Title: Proteome of nitrogen-starved Saccharomyces cerevisiae wild-type and spe1-deleted cells, with and without the hypusination inhibitor GC7

Baker's yeast of the BY4741 background, either wild type or lacking SPE1, were moved to nitrogen-free medium for 6 h, a starvation that induces autophagy, with or without GC7. SPE1 encodes ornithine decarboxylase, the rate-limiting enzyme for putrescine and hence spermidine synthesis. GC7 inhibits deoxyhypusine synthase, which uses spermidine for the first step of hypusine formation on the translation factor eIF5A. Combining the two asks how far the effects of polyamine loss run through eIF5A hypusination.

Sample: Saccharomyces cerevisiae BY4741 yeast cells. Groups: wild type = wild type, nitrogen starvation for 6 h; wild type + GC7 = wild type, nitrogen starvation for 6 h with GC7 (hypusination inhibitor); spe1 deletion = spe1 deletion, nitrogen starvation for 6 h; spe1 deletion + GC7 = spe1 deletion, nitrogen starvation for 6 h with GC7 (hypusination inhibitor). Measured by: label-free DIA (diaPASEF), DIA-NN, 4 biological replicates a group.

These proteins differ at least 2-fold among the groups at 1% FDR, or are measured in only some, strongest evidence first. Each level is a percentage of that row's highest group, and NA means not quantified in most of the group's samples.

- Aldehyde dehydrogenase [NAD(P)+] 2 (ALD3) — wild type = 12, wild type + GC7 = 11, spe1 deletion = 41, spe1 deletion + GC7 = 100
- Inositol-3-phosphate synthase (INO1) — wild type = 100, wild type + GC7 = 41, spe1 deletion = 16, spe1 deletion + GC7 = 20
- Transketolase 2 (TKL2) — wild type = 20, wild type + GC7 = 24, spe1 deletion = 44, spe1 deletion + GC7 = 100
- Saccharopine dehydrogenase [NADP(+), L-glutamate-forming] (LYS9) — wild type = 100, wild type + GC7 = 58, spe1 deletion = 27, spe1 deletion + GC7 = 18
- Glutamate decarboxylase (GAD1) — wild type = 25, wild type + GC7 = 26, spe1 deletion = 70, spe1 deletion + GC7 = 100
- ADP,ATP carrier protein 1 (AAC1) — wild type = 6, wild type + GC7 = 7, spe1 deletion = 100, spe1 deletion + GC7 = 80
- Heat shock protein 26 (HSP26) — wild type = 100, wild type + GC7 = 59, spe1 deletion = 18, spe1 deletion + GC7 = 31
- ATP-dependent permease PDR15 (PDR15) — wild type = 16, wild type + GC7 = 22, spe1 deletion = 51, spe1 deletion + GC7 = 100
- Arginase (CAR1) — wild type = 100, wild type + GC7 = 70, spe1 deletion = 30, spe1 deletion + GC7 = 28
- 3-hydroxyanthranilate 3,4-dioxygenase (BNA1) — wild type = 100, wild type + GC7 = 90, spe1 deletion = 42, spe1 deletion + GC7 = 25
- Reticulon-like protein 2 (RTN2) — wild type = 31, wild type + GC7 = 30, spe1 deletion = 61, spe1 deletion + GC7 = 100
- Malate synthase 2 (DAL7) — wild type = 100, wild type + GC7 = 77, spe1 deletion = 43, spe1 deletion + GC7 = 26
- D-3-phosphoglycerate dehydrogenase 1 (SER3) — wild type = 100, wild type + GC7 = 64, spe1 deletion = 35, spe1 deletion + GC7 = 22
- Epsin-4 (ENT4) — wild type = NA, wild type + GC7 = 100, spe1 deletion = 11, spe1 deletion + GC7 = 21
- Homoisocitrate dehydrogenase, mitochondrial (LYS12) — wild type = 100, wild type + GC7 = 81, spe1 deletion = 47, spe1 deletion + GC7 = 36
- Meiotic sister chromatid recombination protein 1 (MSC1) — wild type = 36, wild type + GC7 = 36, spe1 deletion = 73, spe1 deletion + GC7 = 100
- Large ribosomal subunit protein uL6B (RPL9B) — wild type = 100, wild type + GC7 = 29, spe1 deletion = 17, spe1 deletion + GC7 = 9
- Protein DCG1 (DCG1) — wild type = 100, wild type + GC7 = 91, spe1 deletion = 27, spe1 deletion + GC7 = 18
- Protein ARG5,6, mitochondrial (ARG5,6) — wild type = 100, wild type + GC7 = 77, spe1 deletion = 50, spe1 deletion + GC7 = 37
- Myosin tail region-interacting protein MTI1 (BBC1) — wild type = 100, wild type + GC7 = 66, spe1 deletion = 50, spe1 deletion + GC7 = 29
- Aldehyde dehydrogenase [NAD(P)+] 1 (ALD2) — wild type = 100, wild type + GC7 = 57, spe1 deletion = 27, spe1 deletion + GC7 = 33
- Oxalate--CoA ligase (PCS60) — wild type = 100, wild type + GC7 = 90, spe1 deletion = 58, spe1 deletion + GC7 = 32
- Uncharacterized isomerase YHI9 (YHI9) — wild type = 100, wild type + GC7 = 96, spe1 deletion = 50, spe1 deletion + GC7 = 35
- Phosphoglucomutase 2 (PGM2) — wild type = 45, wild type + GC7 = 39, spe1 deletion = 74, spe1 deletion + GC7 = 100
- Pleiotropic ABC efflux transporter of multiple drugs (PDR5) — wild type = 38, wild type + GC7 = 36, spe1 deletion = 100, spe1 deletion + GC7 = 96
- Secreted protein CSS1 (CSS1/HPF1) — wild type = 21, wild type + GC7 = NA, spe1 deletion = 70, spe1 deletion + GC7 = 100
- L-asparaginase 2-2 (ASP3-2/ASP3-3/ASP3-4/…) — wild type = 100, wild type + GC7 = 55, spe1 deletion = 37, spe1 deletion + GC7 = 14
- External NADH-ubiquinone oxidoreductase 1, mitochondrial (NDE1) — wild type = 37, wild type + GC7 = 61, spe1 deletion = 84, spe1 deletion + GC7 = 100
- Peptide chain release factor 1, mitochondrial (MRF1) — wild type = 58, wild type + GC7 = 100, spe1 deletion = NA, spe1 deletion + GC7 = 6
- Peroxisome assembly protein 22 (PEX22) — wild type = 100, wild type + GC7 = 55, spe1 deletion = 10, spe1 deletion + GC7 = 14
- Cytochrome c oxidase subunit 2 (COX2) — wild type = 52, wild type + GC7 = 26, spe1 deletion = 100, spe1 deletion + GC7 = 26
- Multiprotein-bridging factor 1 (MBF1) — wild type = 38, wild type + GC7 = 45, spe1 deletion = 73, spe1 deletion + GC7 = 100
- Homocysteine/cysteine synthase (MET17) — wild type = 10, wild type + GC7 = 100, spe1 deletion = NA, spe1 deletion + GC7 = NA
- Urea active transporter (DUR3) — wild type = 100, wild type + GC7 = 78, spe1 deletion = 48, spe1 deletion + GC7 = 31
- Glutathione S-transferase 1 (GTT1) — wild type = 40, wild type + GC7 = 39, spe1 deletion = 71, spe1 deletion + GC7 = 100
- Cytochrome c oxidase subunit 13, mitochondrial (COX13) — wild type = 51, wild type + GC7 = 15, spe1 deletion = 100, spe1 deletion + GC7 = 28
- Cytochrome c oxidase subunit 8, mitochondrial (COX8) — wild type = 60, wild type + GC7 = 38, spe1 deletion = 100, spe1 deletion + GC7 = 26
- Saccharopine dehydrogenase [NAD(+), L-lysine-forming] (LYS1) — wild type = 100, wild type + GC7 = 78, spe1 deletion = 45, spe1 deletion + GC7 = 37
- Subtilisin-like protease 3 (YSP3) — wild type = 100, wild type + GC7 = 75, spe1 deletion = 41, spe1 deletion + GC7 = 23
- Adenylyl cyclase-associated protein (SRV2) — wild type = 100, wild type + GC7 = 72, spe1 deletion = 43, spe1 deletion + GC7 = 31
- Low specificity L-threonine aldolase (GLY1) — wild type = 42, wild type + GC7 = 45, spe1 deletion = 83, spe1 deletion + GC7 = 100
- Catalase T (CTT1) — wild type = 37, wild type + GC7 = 37, spe1 deletion = 62, spe1 deletion + GC7 = 100
- Mitochondrial GTP/GDP carrier protein 1 (GGC1) — wild type = 100, wild type + GC7 = 89, spe1 deletion = 48, spe1 deletion + GC7 = 41
- Inosine-5'-monophosphate dehydrogenase 2 (IMD2) — wild type = 100, wild type + GC7 = 75, spe1 deletion = 39, spe1 deletion + GC7 = 26
- Glutathione-independent glyoxalase HSP31 (HSP31) — wild type = 34, wild type + GC7 = 49, spe1 deletion = 75, spe1 deletion + GC7 = 100
- Protein YGP1 (YGP1) — wild type = 44, wild type + GC7 = 41, spe1 deletion = 79, spe1 deletion + GC7 = 100
- Reduced meiotic recombination protein 1 (RMR1) — wild type = 100, wild type + GC7 = 70, spe1 deletion = NA, spe1 deletion + GC7 = 10
- Restriction of telomere capping protein 3 (RTC3) — wild type = 38, wild type + GC7 = 37, spe1 deletion = 50, spe1 deletion + GC7 = 100
- Homoaconitase, mitochondrial (LYS4) — wild type = 100, wild type + GC7 = 87, spe1 deletion = 44, spe1 deletion + GC7 = 35
- Urea amidolyase (DUR1,2) — wild type = 100, wild type + GC7 = 85, spe1 deletion = 61, spe1 deletion + GC7 = 37
- Glycerol-1-phosphate phosphohydrolase 2 (GPP2) — wild type = 41, wild type + GC7 = 47, spe1 deletion = 54, spe1 deletion + GC7 = 100
- Trehalose synthase complex regulatory subunit TSL1 (TSL1) — wild type = 42, wild type + GC7 = 46, spe1 deletion = 63, spe1 deletion + GC7 = 100
- Protein N-terminal and lysine N-methyltransferase EFM7 (NNT1) — wild type = 52, wild type + GC7 = 16, spe1 deletion = 84, spe1 deletion + GC7 = 100
- Mitochondrial outer membrane protein OM45 (OM45) — wild type = 47, wild type + GC7 = 47, spe1 deletion = 71, spe1 deletion + GC7 = 100
- Uncharacterized oxidoreductase YIR035C (YIR035C) — wild type = 35, wild type + GC7 = 43, spe1 deletion = 100, spe1 deletion + GC7 = 88
- Uncharacterized protein YNR034W-A (YNR034W-A) — wild type = 36, wild type + GC7 = 29, spe1 deletion = 67, spe1 deletion + GC7 = 100
- Alpha-1,3-mannosyltransferase MNN1 (MNN1) — wild type = 100, wild type + GC7 = 76, spe1 deletion = 31, spe1 deletion + GC7 = 35
- UPF0659 protein YMR090W (YMR090W) — wild type = 50, wild type + GC7 = 42, spe1 deletion = 61, spe1 deletion + GC7 = 100
- Argininosuccinate synthase (ARG1) — wild type = 100, wild type + GC7 = 62, spe1 deletion = 46, spe1 deletion + GC7 = 47
- L-2-aminoadipate reductase (LYS2) — wild type = 100, wild type + GC7 = 77, spe1 deletion = 46, spe1 deletion + GC7 = 45
- Glucokinase-1 (GLK1) — wild type = 46, wild type + GC7 = 42, spe1 deletion = 71, spe1 deletion + GC7 = 100
- FK506-binding protein 1 (FPR1) — wild type = 100, wild type + GC7 = 85, spe1 deletion = 56, spe1 deletion + GC7 = 41
- Trehalose-phosphatase (TPS2) — wild type = 46, wild type + GC7 = 46, spe1 deletion = 72, spe1 deletion + GC7 = 100
- D-serine dehydratase (DSD1) — wild type = 100, wild type + GC7 = 73, spe1 deletion = 36, spe1 deletion + GC7 = 24
- High-affinity hexose transporter HXT7 (HXT7) — wild type = 44, wild type + GC7 = 42, spe1 deletion = 100, spe1 deletion + GC7 = 94
- Protein THO1 (THO1) — wild type = 100, wild type + GC7 = 70, spe1 deletion = 44, spe1 deletion + GC7 = 39
- Transaldolase NQM1 (NQM1) — wild type = 36, wild type + GC7 = 40, spe1 deletion = 52, spe1 deletion + GC7 = 100
- Uncharacterized protein YMR196W (YMR196W) — wild type = 50, wild type + GC7 = 51, spe1 deletion = 88, spe1 deletion + GC7 = 100
- Alanine/arginine aminopeptidase (AAP1) — wild type = 100, wild type + GC7 = 91, spe1 deletion = 48, spe1 deletion + GC7 = 42
- Protein AIM7 (AIM7) — wild type = 100, wild type + GC7 = 94, spe1 deletion = 23, spe1 deletion + GC7 = 34
- Pyruvate decarboxylase isozyme 3 (PDC6) — wild type = 94, wild type + GC7 = 100, spe1 deletion = 39, spe1 deletion + GC7 = 49
- Small ribosomal subunit protein uS14B (RPS29B) — wild type = 100, wild type + GC7 = 70, spe1 deletion = 54, spe1 deletion + GC7 = 22
- Translation machinery-associated protein 46 (TMA46) — wild type = 36, wild type + GC7 = 54, spe1 deletion = 85, spe1 deletion + GC7 = 100
- ATP-dependent (S)-NAD(P)H-hydrate dehydratase (NNR2) — wild type = 44, wild type + GC7 = 47, spe1 deletion = 74, spe1 deletion + GC7 = 100
- NAD-specific glutamate dehydrogenase (GDH2) — wild type = 90, wild type + GC7 = 100, spe1 deletion = 63, spe1 deletion + GC7 = 46
- Protein PET10 (PET10) — wild type = 100, wild type + GC7 = 83, spe1 deletion = 49, spe1 deletion + GC7 = 45
- Congo red hypersensitive protein 2 (UTR2) — wild type = 100, wild type + GC7 = 59, spe1 deletion = 41, spe1 deletion + GC7 = 32
- Maintenance of telomere capping protein 4 (MTC4) — wild type = 14, wild type + GC7 = 18, spe1 deletion = 100, spe1 deletion + GC7 = 42
- Proline dehydrogenase, mitochondrial (PUT1) — wild type = 100, wild type + GC7 = 82, spe1 deletion = 67, spe1 deletion + GC7 = 36
- S-adenosylmethionine synthase 2 (SAM2) — wild type = 100, wild type + GC7 = 86, spe1 deletion = 41, spe1 deletion + GC7 = 38
- Cysteine proteinase 1, mitochondrial (LAP3) — wild type = 100, wild type + GC7 = 80, spe1 deletion = 45, spe1 deletion + GC7 = 48
- Dihydroxyacetone kinase 1 (DAK1) — wild type = 50, wild type + GC7 = 45, spe1 deletion = 58, spe1 deletion + GC7 = 100
- Alpha-1,2 mannosyltransferase KTR1 (KTR1) — wild type = 100, wild type + GC7 = 84, spe1 deletion = 45, spe1 deletion + GC7 = 49
- Ribonucleoside-diphosphate reductase small chain 1 (RNR2) — wild type = 100, wild type + GC7 = 65, spe1 deletion = 57, spe1 deletion + GC7 = 45
- Mitochondrial peculiar membrane protein 1 (MPM1) — wild type = 100, wild type + GC7 = 93, spe1 deletion = 43, spe1 deletion + GC7 = 35
- Putative uncharacterized protein YLR462W (YLR462W) — wild type = 100, wild type + GC7 = 87, spe1 deletion = 17, spe1 deletion + GC7 = 40
- Reduced viability upon starvation protein 161 (RVS161) — wild type = 100, wild type + GC7 = 100, spe1 deletion = 40, spe1 deletion + GC7 = 55
- NADPH-dependent aldose reductase GRE3 (GRE3) — wild type = 52, wild type + GC7 = 49, spe1 deletion = 77, spe1 deletion + GC7 = 100
- Glyceraldehyde-3-phosphate dehydrogenase 1 (TDH1) — wild type = 84, wild type + GC7 = 45, spe1 deletion = 81, spe1 deletion + GC7 = 100
- Argininosuccinate lyase (ARG4) — wild type = 100, wild type + GC7 = 94, spe1 deletion = 56, spe1 deletion + GC7 = 47
- Mediator of RNA polymerase II transcription subunit 8 (MED8) — wild type = 40, wild type + GC7 = 22, spe1 deletion = NA, spe1 deletion + GC7 = 100
- Phosphoglycerate mutase 1 (GPM1) — wild type = 100, wild type + GC7 = 87, spe1 deletion = 68, spe1 deletion + GC7 = 45
- Protein BMH2 (BMH2) — wild type = 100, wild type + GC7 = 83, spe1 deletion = 35, spe1 deletion + GC7 = 36
- F(1)-ATPase inhibitor STF1, mitochondrial (STF1) — wild type = 100, wild type + GC7 = 95, spe1 deletion = 30, spe1 deletion + GC7 = 45
- Tricarboxylate transport protein (CTP1) — wild type = 100, wild type + GC7 = 86, spe1 deletion = 70, spe1 deletion + GC7 = 38
- Protein YRO2 (YRO2) — wild type = 47, wild type + GC7 = 36, spe1 deletion = 32, spe1 deletion + GC7 = 100
- Large ribosomal subunit protein eL33B (RPL33B) — wild type = 93, wild type + GC7 = 100, spe1 deletion = 39, spe1 deletion + GC7 = 59
- Protein EMP46 (EMP46) — wild type = 100, wild type + GC7 = 74, spe1 deletion = 30, spe1 deletion + GC7 = 29
- Protein SST2 (SST2) — wild type = 38, wild type + GC7 = 49, spe1 deletion = 100, spe1 deletion + GC7 = 64
- Ribosome-recycling factor, mitochondrial (RRF1) — wild type = 92, wild type + GC7 = 100, spe1 deletion = 43, spe1 deletion + GC7 = 51
- Putative nitroreductase HBN1 (HBN1) — wild type = 92, wild type + GC7 = 100, spe1 deletion = 47, spe1 deletion + GC7 = 29
- Ornithine carbamoyltransferase (ARG3) — wild type = 100, wild type + GC7 = 66, spe1 deletion = 40, spe1 deletion + GC7 = 55
- Copper chaperone ATX1 (ATX1) — wild type = 100, wild type + GC7 = 94, spe1 deletion = 49, spe1 deletion + GC7 = 37
- Mitochondrial import inner membrane translocase subunit TIM50 (TIM50) — wild type = 93, wild type + GC7 = 100, spe1 deletion = 64, spe1 deletion + GC7 = 46
- Probable family 17 glucosidase SCW10 (SCW10) — wild type = 34, wild type + GC7 = 38, spe1 deletion = 100, spe1 deletion + GC7 = 72
- MEMO1 family protein MHO1 (MHO1) — wild type = 100, wild type + GC7 = 79, spe1 deletion = 44, spe1 deletion + GC7 = 36
- Cytoplasmic 60S subunit biogenesis factor REH1 (REH1) — wild type = 44, wild type + GC7 = 46, spe1 deletion = 85, spe1 deletion + GC7 = 100
- 1,3-beta-glucanosyltransferase GAS5 (GAS5) — wild type = 100, wild type + GC7 = 73, spe1 deletion = 59, spe1 deletion + GC7 = 48
- Zinc-regulated transporter 1 (ZRT1) — wild type = 100, wild type + GC7 = 49, spe1 deletion = 75, spe1 deletion + GC7 = 28
- 4-aminobutyrate aminotransferase (UGA1) — wild type = 100, wild type + GC7 = 82, spe1 deletion = 74, spe1 deletion + GC7 = 49
- Mitochondrial import inner membrane translocase subunit TIM17 (TIM17) — wild type = 100, wild type + GC7 = 63, spe1 deletion = 35, spe1 deletion + GC7 = 74
- Mitochondrial RNA-splicing protein MRS4 (MRS4) — wild type = 100, wild type + GC7 = 66, spe1 deletion = 24, spe1 deletion + GC7 = 77
- Large ribosomal subunit protein eL8A (RPL8A) — wild type = 100, wild type + GC7 = 78, spe1 deletion = 50, spe1 deletion + GC7 = 43
- Kynureninase (BNA5) — wild type = 100, wild type + GC7 = 73, spe1 deletion = 31, spe1 deletion + GC7 = 27
- Uroporphyrinogen-III C-methyltransferase (MET1) — wild type = 38, wild type + GC7 = 82, spe1 deletion = 84, spe1 deletion + GC7 = 100
- 3-ketoacyl-CoA thiolase, peroxisomal (POT1) — wild type = 100, wild type + GC7 = 71, spe1 deletion = 50, spe1 deletion + GC7 = 37
- CRAL-TRIO domain-containing protein YKL091C (YKL091C) — wild type = 44, wild type + GC7 = 42, spe1 deletion = 65, spe1 deletion + GC7 = 100
- Transcriptional modulator WTM1 (WTM1) — wild type = 100, wild type + GC7 = 73, spe1 deletion = 43, spe1 deletion + GC7 = 48
- Protein AIM2 (AIM2) — wild type = 100, wild type + GC7 = 65, spe1 deletion = 58, spe1 deletion + GC7 = 37
- Mitochondrial acidic protein MAM33 (MAM33) — wild type = 100, wild type + GC7 = 82, spe1 deletion = 32, spe1 deletion + GC7 = 38
- Serine/threonine-protein phosphatase 2A activator 2 (RRD2) — wild type = 56, wild type + GC7 = 28, spe1 deletion = 100, spe1 deletion + GC7 = 99
- Protein ATP12, mitochondrial (ATP12) — wild type = 100, wild type + GC7 = 95, spe1 deletion = 82, spe1 deletion + GC7 = 27
- Peroxisomal membrane protein PEX13 (PEX13) — wild type = 100, wild type + GC7 = 74, spe1 deletion = 53, spe1 deletion + GC7 = 31
- Protein SFK1 (SFK1) — wild type = 37, wild type + GC7 = 48, spe1 deletion = 77, spe1 deletion + GC7 = 100
- GABA-specific permease (UGA4) — wild type = 100, wild type + GC7 = 88, spe1 deletion = 43, spe1 deletion + GC7 = 32
- NADPH-dependent alpha-keto amide reductase (YDL124W) — wild type = 48, wild type + GC7 = 51, spe1 deletion = 72, spe1 deletion + GC7 = 100
- Glutathione peroxidase-like peroxiredoxin 2 (GPX2) — wild type = 39, wild type + GC7 = 71, spe1 deletion = 96, spe1 deletion + GC7 = 100
- 6-phosphogluconolactonase 4 (SOL4) — wild type = 55, wild type + GC7 = 45, spe1 deletion = 57, spe1 deletion + GC7 = 100
- Ribosome biogenesis protein ALB1 (ALB1) — wild type = 29, wild type + GC7 = NA, spe1 deletion = 100, spe1 deletion + GC7 = NA
- Ornithine aminotransferase (CAR2) — wild type = 100, wild type + GC7 = 66, spe1 deletion = 50, spe1 deletion + GC7 = 42
- Thioredoxin-2 (TRX2) — wild type = 100, wild type + GC7 = 84, spe1 deletion = 33, spe1 deletion + GC7 = 39
- Vacuolar aminopeptidase 1 (APE1) — wild type = 100, wild type + GC7 = 79, spe1 deletion = 65, spe1 deletion + GC7 = 46
- Allantoate permease (DAL5) — wild type = 100, wild type + GC7 = 77, spe1 deletion = 65, spe1 deletion + GC7 = 49
- Signal recognition particle subunit SRP21 (SRP21) — wild type = 41, wild type + GC7 = 40, spe1 deletion = 93, spe1 deletion + GC7 = 100
- Kynurenine formamidase (BNA7) — wild type = 100, wild type + GC7 = 85, spe1 deletion = 51, spe1 deletion + GC7 = 31
- Acetylornithine aminotransferase, mitochondrial (ARG8) — wild type = 100, wild type + GC7 = 70, spe1 deletion = 49, spe1 deletion + GC7 = 49
- Transmembrane 9 superfamily member 2 (TMN2) — wild type = 99, wild type + GC7 = 100, spe1 deletion = 30, spe1 deletion + GC7 = 59
- Glutathione-specific gamma-glutamylcyclotransferase (GCG1) — wild type = 35, wild type + GC7 = 50, spe1 deletion = 96, spe1 deletion + GC7 = 100
- Transposon Ty1-DR2 Gag polyprotein (TY1A-DR2) — wild type = 62, wild type + GC7 = 33, spe1 deletion = 100, spe1 deletion + GC7 = 85
- Uncharacterized plasma membrane protein YNL194C (YNL194C) — wild type = 46, wild type + GC7 = 45, spe1 deletion = 59, spe1 deletion + GC7 = 100
- 3-methyl-2-oxobutanoate hydroxymethyltransferase (ECM31) — wild type = 100, wild type + GC7 = 85, spe1 deletion = 39, spe1 deletion + GC7 = 56
- EH domain-containing and endocytosis protein 1 (EDE1) — wild type = 100, wild type + GC7 = 87, spe1 deletion = 52, spe1 deletion + GC7 = 41
- Sedoheptulose 1,7-bisphosphatase (SHB17) — wild type = 100, wild type + GC7 = 96, spe1 deletion = 77, spe1 deletion + GC7 = 44
- Putative uncharacterized protein YDL057W (YDL057W) — wild type = 100, wild type + GC7 = 85, spe1 deletion = 36, spe1 deletion + GC7 = 48
- Alcohol dehydrogenase 5 (ADH5) — wild type = 100, wild type + GC7 = 79, spe1 deletion = 59, spe1 deletion + GC7 = 45
- Mitochondrial inner membrane m-AAA protease component YTA10 (AFG3) — wild type = 88, wild type + GC7 = 100, spe1 deletion = 73, spe1 deletion + GC7 = 44
- Peroxiredoxin DOT5 (DOT5) — wild type = 100, wild type + GC7 = 93, spe1 deletion = 46, spe1 deletion + GC7 = 48
- Cytochrome c oxidase subunit 9, mitochondrial (COX9) — wild type = 70, wild type + GC7 = 62, spe1 deletion = 100, spe1 deletion + GC7 = 47
- CDP-diacylglycerol--serine O-phosphatidyltransferase (CHO1) — wild type = 83, wild type + GC7 = 100, spe1 deletion = 44, spe1 deletion + GC7 = 42
- Uncharacterized protein YLR257W (YLR257W) — wild type = 100, wild type + GC7 = 66, spe1 deletion = 49, spe1 deletion + GC7 = 37
- 60S ribosomal subunit assembly/export protein LOC1 (LOC1) — wild type = 47, wild type + GC7 = 65, spe1 deletion = 80, spe1 deletion + GC7 = 100
- Uncharacterized protein YHR138C (YHR138C) — wild type = 100, wild type + GC7 = 88, spe1 deletion = 44, spe1 deletion + GC7 = 40
- ATP-dependent rRNA helicase RRP3 (RRP3) — wild type = 48, wild type + GC7 = 54, spe1 deletion = 75, spe1 deletion + GC7 = 100
- Isoamyl acetate-hydrolyzing esterase (IAH1) — wild type = 68, wild type + GC7 = 88, spe1 deletion = 100, spe1 deletion + GC7 = 44
- rRNA-processing protein UTP23 (UTP23) — wild type = 59, wild type + GC7 = 41, spe1 deletion = 79, spe1 deletion + GC7 = 100
- Respiratory supercomplex factor 2, mitochondrial (RCF2) — wild type = 100, wild type + GC7 = 72, spe1 deletion = 75, spe1 deletion + GC7 = 34
- GPN-loop GTPase 1 (NPA3) — wild type = 68, wild type + GC7 = 49, spe1 deletion = 100, spe1 deletion + GC7 = 89
- Mitogen-activated protein kinase FUS3 (FUS3) — wild type = 51, wild type + GC7 = 38, spe1 deletion = 100, spe1 deletion + GC7 = 67
- Mitochondrial glycine transporter YMC1 (YMC1) — wild type = 100, wild type + GC7 = 83, spe1 deletion = 50, spe1 deletion + GC7 = 44
- Ribosome-associated molecular chaperone SSB1 (SSB1) — wild type = 74, wild type + GC7 = 100, spe1 deletion = 43, spe1 deletion + GC7 = 45
- cAMP-dependent protein kinase type 1 (TPK1) — wild type = 100, wild type + GC7 = 88, spe1 deletion = 39, spe1 deletion + GC7 = 47
- Protein DIA1 (DIA1) — wild type = 40, wild type + GC7 = 39, spe1 deletion = 100, spe1 deletion + GC7 = 74
- RNA annealing protein YRA2 (YRA2) — wild type = 100, wild type + GC7 = 98, spe1 deletion = 63, spe1 deletion + GC7 = 49
- Ammonium transporter MEP2 (MEP2) — wild type = 86, wild type + GC7 = 100, spe1 deletion = 54, spe1 deletion + GC7 = 38
- Choline kinase (CKI1) — wild type = 100, wild type + GC7 = 81, spe1 deletion = 59, spe1 deletion + GC7 = 45
- Peptidyl-prolyl cis-trans isomerase FPR2 (FPR2) — wild type = 99, wild type + GC7 = 100, spe1 deletion = 70, spe1 deletion + GC7 = 47
- Probable amidase (AMD2) — wild type = 94, wild type + GC7 = 100, spe1 deletion = 48, spe1 deletion + GC7 = 45
- Ubiquitin carboxyl-terminal hydrolase 14 (UBP14) — wild type = 100, wild type + GC7 = 85, spe1 deletion = 73, spe1 deletion + GC7 = 45
- Phosphatidic acid phosphohydrolase 1 (PAH1) — wild type = 50, wild type + GC7 = 40, spe1 deletion = 59, spe1 deletion + GC7 = 100
- Inorganic pyrophosphatase, mitochondrial (PPA2) — wild type = 99, wild type + GC7 = 100, spe1 deletion = 41, spe1 deletion + GC7 = 37
- Myosin-3 (MYO3) — wild type = 100, wild type + GC7 = 85, spe1 deletion = 60, spe1 deletion + GC7 = 38
- Adenylyl-sulfate kinase (MET14) — wild type = 49, wild type + GC7 = 72, spe1 deletion = 100, spe1 deletion + GC7 = 83
- Protein GRE1 (GRE1) — wild type = 41, wild type + GC7 = 49, spe1 deletion = 42, spe1 deletion + GC7 = 100
- Phosphate metabolism protein 7 (PHM7) — wild type = 48, wild type + GC7 = 51, spe1 deletion = 53, spe1 deletion + GC7 = 100
- ER-retained PMA1-suppressing protein 1 (EPS1) — wild type = 100, wild type + GC7 = 74, spe1 deletion = 50, spe1 deletion + GC7 = 40
- Transposon Ty1-MR1 Gag-Pol polyprotein (TY1B-MR1/TY1A-BL/TY1A-NL1) — wild type = 63, wild type + GC7 = 47, spe1 deletion = 100, spe1 deletion + GC7 = 64
- Glutathione hydrolase proenzyme (ECM38) — wild type = 100, wild type + GC7 = 88, spe1 deletion = 78, spe1 deletion + GC7 = 43
- Ribonucleases P/MRP protein subunit POP6 (POP6) — wild type = 49, wild type + GC7 = 41, spe1 deletion = 71, spe1 deletion + GC7 = 100
- Multiple RNA-binding domain-containing protein 1 (MRD1) — wild type = 48, wild type + GC7 = 52, spe1 deletion = 71, spe1 deletion + GC7 = 100
- Tyrosine-protein phosphatase CDC14 (CDC14) — wild type = 48, wild type + GC7 = 62, spe1 deletion = 55, spe1 deletion + GC7 = 100
- Small nuclear ribonucleoprotein Sm D2 (SMD2) — wild type = 100, wild type + GC7 = 92, spe1 deletion = 65, spe1 deletion + GC7 = 47
- Transposon Ty1-H Gag polyprotein (TY1A-H/TY1B-ER1/TY1B-GR3/…) — wild type = 100, wild type + GC7 = 87, spe1 deletion = 86, spe1 deletion + GC7 = 48
- Cytochrome c1, heme protein, mitochondrial (CYT1) — wild type = 71, wild type + GC7 = 100, spe1 deletion = 43, spe1 deletion + GC7 = 49
- Small ribosomal subunit protein uS19m (RSM19) — wild type = 70, wild type + GC7 = 100, spe1 deletion = 49, spe1 deletion + GC7 = 68
- Leu/Val/Ile amino-acid permease (BAP2) — wild type = 47, wild type + GC7 = 53, spe1 deletion = 93, spe1 deletion + GC7 = 100
- Glyoxalase I (GLO1) — wild type = 44, wild type + GC7 = 44, spe1 deletion = 55, spe1 deletion + GC7 = 100
- Aspartic proteinase 3 (YPS1) — wild type = 48, wild type + GC7 = 48, spe1 deletion = 88, spe1 deletion + GC7 = 100
- Mitochondrial fusion and transport protein UGO1 (UGO1) — wild type = 95, wild type + GC7 = 100, spe1 deletion = 46, spe1 deletion + GC7 = 75
- Nuclear cap-binding protein subunit 2 (CBC2) — wild type = 99, wild type + GC7 = 100, spe1 deletion = 70, spe1 deletion + GC7 = 49
- ADP-ribosylation factor 1 (ARF1) — wild type = 100, wild type + GC7 = 90, spe1 deletion = 63, spe1 deletion + GC7 = 47
- Constitutive acid phosphatase (PHO3) — wild type = 100, wild type + GC7 = 78, spe1 deletion = 72, spe1 deletion + GC7 = 44
- Transposon Ty2-LR1 Gag-Pol polyprotein (TY2B-LR1/TY2B-DR3/TY2B-DR1/…) — wild type = 100, wild type + GC7 = 69, spe1 deletion = 63, spe1 deletion + GC7 = 46
- General negative regulator of transcription subunit 3 (NOT3) — wild type = 94, wild type + GC7 = 100, spe1 deletion = 68, spe1 deletion + GC7 = 47
- Cytochrome B translational activator CBS2 (CBS2) — wild type = NA, wild type + GC7 = 47, spe1 deletion = 89, spe1 deletion + GC7 = 100
- LSM complex subunit LSM6 (LSM6) — wild type = 100, wild type + GC7 = 69, spe1 deletion = 49, spe1 deletion + GC7 = 66

Amino-acid metabolism enzymes such as LYS9, LYS12, ARG5,6, SER3 and the arginase CAR1 peak in starved wild-type cells and fall progressively with GC7 and with SPE1 loss, while ALD3, TKL2, GAD1 and the drug pump PDR15 are highest when SPE1 loss and GC7 are combined. The mitochondrial ADP/ATP carrier AAC1 is far higher in both spe1-deleted groups than in either wild-type group. The deletion is a single strain, so some differences from wild type may reflect that strain's background and not spermidine loss alone.